Title: Distribution of Toxoplasma gondii tachyzoite proteins across total secretions, ectosomes, exosomes and soluble supernatant

Tachyzoites of Toxoplasma gondii harvested from infected mice release proteins both freely and packaged in extracellular vesicles. Total excretory/secretory products were compared with ectosomes, which bud from the plasma membrane, with exosomes, which derive from endosomes, and with the soluble supernatant left after the vesicles were removed. Only parasite proteins were searched for.

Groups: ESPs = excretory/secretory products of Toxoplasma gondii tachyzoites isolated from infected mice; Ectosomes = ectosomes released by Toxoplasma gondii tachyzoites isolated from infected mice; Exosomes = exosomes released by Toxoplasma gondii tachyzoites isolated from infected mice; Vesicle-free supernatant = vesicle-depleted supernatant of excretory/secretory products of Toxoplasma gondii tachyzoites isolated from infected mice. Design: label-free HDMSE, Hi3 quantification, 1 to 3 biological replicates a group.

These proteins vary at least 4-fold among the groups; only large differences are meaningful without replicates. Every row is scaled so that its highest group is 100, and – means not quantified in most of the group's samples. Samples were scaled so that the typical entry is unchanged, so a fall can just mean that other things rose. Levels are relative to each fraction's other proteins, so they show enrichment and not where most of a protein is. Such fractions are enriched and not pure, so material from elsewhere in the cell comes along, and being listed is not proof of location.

• TGGT1_411760, Actin; ESPs = 24, Ectosomes = 100, Exosomes = 87, Vesicle-free supernatant = 42
• TGGT1_209030, Actin ACT1; ESPs = 22, Ectosomes = 100, Exosomes = 74, Vesicle-free supernatant = 26
• TGGT1_315320, SAG-related sequence SRS52A; ESPs = 23, Ectosomes = 100, Exosomes = 48, Vesicle-free supernatant = 11
• TGGT1_271050, SAG-related sequence SRS34A; ESPs = 33, Ectosomes = 100, Exosomes = 64, Vesicle-free supernatant = 20
• TGGT1_308020, SAG-related sequence SRS57; ESPs = 21, Ectosomes = 100, Exosomes = 44, Vesicle-free supernatant = 34
• TGGT1_201780, Microneme protein MIC2; ESPs = 60, Ectosomes = 15, Exosomes = –, Vesicle-free supernatant = 100
• TGGT1_270250, Dense granule protein GRA1; ESPs = 100, Ectosomes = 3, Exosomes = –, Vesicle-free supernatant = 67
• TGGT1_270510, asparagine--tRNA ligase; ESPs = 5, Ectosomes = 100, Exosomes = 16, Vesicle-free supernatant = 9
• TGGT1_211680, Protein disulfide-isomerase; ESPs = 54, Ectosomes = 6, Exosomes = 2, Vesicle-free supernatant = 100
• TGGT1_239890, SCP family extracellular subfamily protein; ESPs = 15, Ectosomes = 100, Exosomes = 36, Vesicle-free supernatant = –
• TGGT1_221620, Tubulin beta chain; ESPs = 1, Ectosomes = 60, Exosomes = 100, Vesicle-free supernatant = 22
• TGGT1_215980, Transmembrane protein; ESPs = 100, Ectosomes = 4, Exosomes = 9, Vesicle-free supernatant = 68
• TGGT1_263090, 14-3-3 protein; ESPs = 98, Ectosomes = 38, Exosomes = 12, Vesicle-free supernatant = 100
• TGGT1_214940, MIC2-associated protein M2AP; ESPs = 40, Ectosomes = 9, Exosomes = –, Vesicle-free supernatant = 100
• TGGT1_228170, Inner membrane complex protein IMC2A; ESPs = 17, Ectosomes = 100, Exosomes = 22, Vesicle-free supernatant = 45
• TGGT1_213280, SAG-related sequence SRS25; ESPs = 31, Ectosomes = 100, Exosomes = 55, Vesicle-free supernatant = 13
• TGGT1_280380, poly(ADP-ribose) glycohydrolase; ESPs = 86, Ectosomes = 2, Exosomes = 8, Vesicle-free supernatant = 100
• TGGT1_319350, SAG-related sequence SRS17B; ESPs = 13, Ectosomes = 100, Exosomes = 40, Vesicle-free supernatant = 7
• TGGT1_286450, Dense granule protein GRA5; ESPs = 18, Ectosomes = 100, Exosomes = 35, Vesicle-free supernatant = 5
• TGGT1_234380, Uncharacterized protein; ESPs = 51, Ectosomes = 31, Exosomes = 10, Vesicle-free supernatant = 100
• TGGT1_311720, Chaperonin protein BiP; ESPs = 46, Ectosomes = 17, Exosomes = 11, Vesicle-free supernatant = 100
• TGGT1_236040, Fructose-bisphosphate aldolase; ESPs = 78, Ectosomes = 60, Exosomes = 22, Vesicle-free supernatant = 100
• TGGT1_244560, Putative heat shock protein 90; ESPs = 49, Ectosomes = 15, Exosomes = 6, Vesicle-free supernatant = 100
• TGGT1_316400B, Tubulin alpha chain; ESPs = 31, Ectosomes = 96, Exosomes = 100, Vesicle-free supernatant = 17
• TGGT1_255260, Apical membrane antigen AMA1; ESPs = 57, Ectosomes = 34, Exosomes = 17, Vesicle-free supernatant = 100
• TGGT1_232280, Immune mapped protein 2 N-terminal domain-containing protein; ESPs = 16, Ectosomes = 100, Exosomes = 33, Vesicle-free supernatant = 14
• TGGT1_232300, 40S ribosomal protein S3; ESPs = –, Ectosomes = 78, Exosomes = 100, Vesicle-free supernatant = 18
• TGGT1_219850, proline--tRNA ligase; ESPs = 25, Ectosomes = 7, Exosomes = 100, Vesicle-free supernatant = 7
• TGGT1_258462, Transmembrane protein; ESPs = –, Ectosomes = 100, Exosomes = 6, Vesicle-free supernatant = 2
• TGGT1_291960, Rhoptry kinase family protein ROP40 (Incomplete catalytic triad); ESPs = 73, Ectosomes = 20, Exosomes = 4, Vesicle-free supernatant = 100
• TGGT1_224460, Putative aminopeptidase n; ESPs = 100, Ectosomes = –, Exosomes = 19, Vesicle-free supernatant = 83
• TGGT1_251810, Eukaryotic translation initiation factor 5A; ESPs = 66, Ectosomes = 12, Exosomes = –, Vesicle-free supernatant = 100
• TGGT1_246930; ESPs = –, Ectosomes = 100, Exosomes = –, Vesicle-free supernatant = <1
• TGGT1_205700, peptidylprolyl isomerase; ESPs = 100, Ectosomes = 22, Exosomes = 12, Vesicle-free supernatant = 87
• TGGT1_293430, Transmembrane protein; ESPs = 7, Ectosomes = 100, Exosomes = 35, Vesicle-free supernatant = –
• TGGT1_246130, Serpin (Serine proteinase inhibitor) superfamily protein; ESPs = 53, Ectosomes = –, Exosomes = 5, Vesicle-free supernatant = 100
• TGGT1_214770, Putative small GTP binding protein rab1a; ESPs = 5, Ectosomes = 85, Exosomes = 100, Vesicle-free supernatant = 7
• TGGT1_210840, arginine--tRNA ligase; ESPs = 100, Ectosomes = –, Exosomes = –, Vesicle-free supernatant = 5
• TGGT1_247220, Nudix-type motif 9 isoform a family protein; ESPs = 77, Ectosomes = 4, Exosomes = –, Vesicle-free supernatant = 100
• TGGT1_225930, Triosephosphate isomerase; ESPs = 22, Ectosomes = –, Exosomes = –, Vesicle-free supernatant = 100
• TGGT1_218410, 60S acidic ribosomal protein P0; ESPs = 71, Ectosomes = –, Exosomes = 9, Vesicle-free supernatant = 100
• TGGT1_257340, Ras family protein; ESPs = –, Ectosomes = 9, Exosomes = 100, Vesicle-free supernatant = 7
• TGGT1_248340, GTP-binding nuclear protein; ESPs = 23, Ectosomes = 99, Exosomes = 100, Vesicle-free supernatant = 55
• TGGT1_260260, Ribosomal protein RPP1; ESPs = 58, Ectosomes = –, Exosomes = 14, Vesicle-free supernatant = 100
• TGGT1_262620, RNA recognition motif-containing protein; ESPs = 49, Ectosomes = 9, Exosomes = 6, Vesicle-free supernatant = 100
• TGGT1_319340, Kelch motif protein; ESPs = 58, Ectosomes = 18, Exosomes = 18, Vesicle-free supernatant = 100
• TGGT1_208530, Nicotinate phosphoribosyltransferase; ESPs = 14, Ectosomes = –, Exosomes = –, Vesicle-free supernatant = 100
• TGGT1_261250, Histone H2A; ESPs = 21, Ectosomes = 100, Exosomes = 13, Vesicle-free supernatant = 7
• TGGT1_309210, Putative peroxiredoxin 6; ESPs = 49, Ectosomes = 63, Exosomes = 20, Vesicle-free supernatant = 100
• TGGT1_309590, Rhoptry protein ROP1; ESPs = 18, Ectosomes = 96, Exosomes = 100, Vesicle-free supernatant = 46
• TGGT1_276140, ADP ribosylation factor ARF1; ESPs = 11, Ectosomes = 47, Exosomes = 100, Vesicle-free supernatant = 5
• TGGT1_205470, Putative translation elongation factor 2 family protein; ESPs = 100, Ectosomes = –, Exosomes = 14, Vesicle-free supernatant = 81
• TGGT1_293690, Profilin; ESPs = 55, Ectosomes = 14, Exosomes = 9, Vesicle-free supernatant = 100
• TGGT1_243930, Uncharacterized protein; ESPs = 67, Ectosomes = –, Exosomes = 8, Vesicle-free supernatant = 100
• TGGT1_295110, Rhoptry protein ROP7; ESPs = 24, Ectosomes = 100, Exosomes = 53, Vesicle-free supernatant = 27
• TGGT1_297060, Phosphoglycerate mutase; ESPs = 71, Ectosomes = 22, Exosomes = –, Vesicle-free supernatant = 100
• TGGT1_206470, Dihydrolipoyl dehydrogenase; ESPs = 37, Ectosomes = –, Exosomes = 9, Vesicle-free supernatant = 100
• TGGT1_248460, Putative ubiquitin; ESPs = 8, Ectosomes = 60, Exosomes = 100, Vesicle-free supernatant = –
• TGGT1_218520, Microneme protein MIC6; ESPs = 46, Ectosomes = 24, Exosomes = 13, Vesicle-free supernatant = 100
• TGGT1_318230, Phosphoglycerate kinase; ESPs = 100, Ectosomes = 34, Exosomes = 18, Vesicle-free supernatant = 93
• TGGT1_320050, Ribosomal protein RPL5; ESPs = 7, Ectosomes = 85, Exosomes = 100, Vesicle-free supernatant = 14
• TGGT1_318430, L-lactate dehydrogenase; ESPs = 83, Ectosomes = 24, Exosomes = 17, Vesicle-free supernatant = 100
• TGGT1_270380, Ribosomal protein RPS13; ESPs = 24, Ectosomes = 56, Exosomes = 100, Vesicle-free supernatant = –
• TGGT1_212290, Ribosomal protein RPS19; ESPs = 10, Ectosomes = 100, Exosomes = 81, Vesicle-free supernatant = –
• TGGT1_212300, Transmembrane protein; ESPs = 43, Ectosomes = 100, Exosomes = 51, Vesicle-free supernatant = 10
• TGGT1_313390, Ribosomal protein RPL6; ESPs = 16, Ectosomes = 100, Exosomes = 73, Vesicle-free supernatant = 26
• TGGT1_262670, 60S ribosomal protein L18a; ESPs = 7, Ectosomes = 99, Exosomes = 100, Vesicle-free supernatant = 7
• TGGT1_278830, Glucose-6-phosphate 1-dehydrogenase; ESPs = 100, Ectosomes = –, Exosomes = 24, Vesicle-free supernatant = 80
• TGGT1_240060, Uncharacterized protein; ESPs = 100, Ectosomes = –, Exosomes = 25, Vesicle-free supernatant = 47
• TGGT1_216880, Guanine nucleotide-binding protein; ESPs = 100, Ectosomes = –, Exosomes = 18, Vesicle-free supernatant = 66
• TGGT1_314400, 3-methyl-2-oxobutanoate dehydrogenase (2-methylpropanoyl-transferring); ESPs = 100, Ectosomes = –, Exosomes = –, Vesicle-free supernatant = 19
• TGGT1_294800B, Putative elongation factor 1-alpha (EF-1-ALPHA); ESPs = 18, Ectosomes = –, Exosomes = 100, Vesicle-free supernatant = –
• TGGT1_309120, Ribosomal protein RPL4; ESPs = 11, Ectosomes = 89, Exosomes = 100, Vesicle-free supernatant = 20
• TGGT1_321650, Protein kinase domain-containing protein; ESPs = 21, Ectosomes = –, Exosomes = –, Vesicle-free supernatant = 100
• TGGT1_254390, CRAL/TRIO domain-containing protein; ESPs = 27, Ectosomes = 11, Exosomes = –, Vesicle-free supernatant = 100
• TGGT1_206590, Calcium-dependent protein kinase 1; ESPs = 24, Ectosomes = 23, Exosomes = –, Vesicle-free supernatant = 100
• TGGT1_258870A, Transmembrane protein; ESPs = 100, Ectosomes = –, Exosomes = 25, Vesicle-free supernatant = 19
• TGGT1_251690, serine--tRNA ligase; ESPs = 100, Ectosomes = 16, Exosomes = 30, Vesicle-free supernatant = 93
• TGGT1_283780, Glucose-6-phosphate isomerase; ESPs = 100, Ectosomes = –, Exosomes = 19, Vesicle-free supernatant = 46
• TGGT1_249180, Bifunctional dihydrofolate reductase-thymidylate synthase; ESPs = 49, Ectosomes = –, Exosomes = 9, Vesicle-free supernatant = 100
• TGGT1_225050, Adenosylhomocysteinase; ESPs = 100, Ectosomes = 16, Exosomes = 18, Vesicle-free supernatant = 35
• TGGT1_290200, NAD/NADP octopine/nopaline dehydrogenase, alpha-helical domain-containing protein; ESPs = 43, Ectosomes = –, Exosomes = 10, Vesicle-free supernatant = 100
• TGGT1_315740; ESPs = –, Ectosomes = 100, Exosomes = 19, Vesicle-free supernatant = –
• TGGT1_247440, Transmembrane protein; ESPs = 44, Ectosomes = –, Exosomes = 20, Vesicle-free supernatant = 100
• TGGT1_235470, Myosin A; ESPs = 100, Ectosomes = –, Exosomes = 23, Vesicle-free supernatant = 68
• TGGT1_256760, Pyruvate kinase; ESPs = 100, Ectosomes = –, Exosomes = 19, Vesicle-free supernatant = 61
• TGGT1_266640, Acetyl-coenzyme A synthetase; ESPs = 100, Ectosomes = 15, Exosomes = 77, Vesicle-free supernatant = 78
• TGGT1_203990, Rhoptry protein ROP12; ESPs = 18, Ectosomes = –, Exosomes = 23, Vesicle-free supernatant = 100
• TGGT1_232710, Small ribosomal subunit protein eS1; ESPs = 27, Ectosomes = 100, Exosomes = 92, Vesicle-free supernatant = 20
• TGGT1_292130, Ribosomal protein RPL13A; ESPs = 22, Ectosomes = –, Exosomes = 100, Vesicle-free supernatant = –
• TGGT1_205510, Putative nucleolar protein 5; ESPs = 100, Ectosomes = 16, Exosomes = 31, Vesicle-free supernatant = 77
• TGGT1_262730, non-specific serine/threonine protein kinase; ESPs = 39, Ectosomes = 22, Exosomes = –, Vesicle-free supernatant = 100
• TGGT1_299780, Transmembrane protein; ESPs = 63, Ectosomes = 32, Exosomes = 100, Vesicle-free supernatant = 23
• TGGT1_263180, Myosin D; ESPs = 100, Ectosomes = 72, Exosomes = 67, Vesicle-free supernatant = 22
• TGGT1_239820, D-3-phosphoglycerate dehydrogenase; ESPs = 100, Ectosomes = –, Exosomes = 25, Vesicle-free supernatant = 72
• TGGT1_273460, Eukaryotic translation initiation factor 3 subunit L; ESPs = 100, Ectosomes = –, Exosomes = 71, Vesicle-free supernatant = 11
• TGGT1_300310, 26S proteasome regulatory subunit, S6a family AAA ATpase; ESPs = 5, Ectosomes = –, Exosomes = 100, Vesicle-free supernatant = –
• TGGT1_230960, Putative splicing factor 3b, subunit 3; ESPs = 87, Ectosomes = –, Exosomes = 17, Vesicle-free supernatant = 100
• TGGT1_293470, Immune mapped protein 2 N-terminal domain-containing protein; ESPs = 25, Ectosomes = 100, Exosomes = 41, Vesicle-free supernatant = 25
• TGGT1_294620, Eukaryotic translation initiation factor 3 subunit C; ESPs = 100, Ectosomes = –, Exosomes = 56, Vesicle-free supernatant = 14
• TGGT1_236650, RNA helicase; ESPs = 14, Ectosomes = 79, Exosomes = 100, Vesicle-free supernatant = 12
• TGGT1_289680, Ras-related protein Rab11; ESPs = 22, Ectosomes = 100, Exosomes = 27, Vesicle-free supernatant = 9
• TGGT1_209160, Glycylpeptide N-tetradecanoyltransferase; ESPs = 100, Ectosomes = –, Exosomes = –, Vesicle-free supernatant = 24
• TGGT1_275650, Uncharacterized protein; ESPs = 100, Ectosomes = –, Exosomes = 16, Vesicle-free supernatant = 80
• TGGT1_228210, 26S proteasome regulatory subunit; ESPs = –, Ectosomes = –, Exosomes = 100, Vesicle-free supernatant = 23
• TGGT1_300280, Sm protein B; ESPs = 100, Ectosomes = –, Exosomes = 19, Vesicle-free supernatant = 72
• TGGT1_249990, Microtubule-binding protein; ESPs = 75, Ectosomes = 100, Exosomes = 66, Vesicle-free supernatant = 17
• TGGT1_214210, rRNA pseudouridine synthase; ESPs = 100, Ectosomes = –, Exosomes = –, Vesicle-free supernatant = 10
• TGGT1_306970, dTMP kinase; ESPs = 20, Ectosomes = –, Exosomes = –, Vesicle-free supernatant = 100
• TGGT1_313190, Rab18/RabC-family small GTPase; ESPs = 9, Ectosomes = –, Exosomes = 100, Vesicle-free supernatant = –

Actin and SRS surface antigens (SRS52A, SRS34A, SRS57, SRS25, SRS17B) peak in ectosomes, as expected for membrane-derived vesicles. MIC2, M2AP, protein disulfide-isomerase, BiP and HSP90, by contrast, peak in the soluble supernatant. Each vesicle fraction and the supernatant come from one preparation, while the total secretions have three replicates, so modest differences should be read with caution.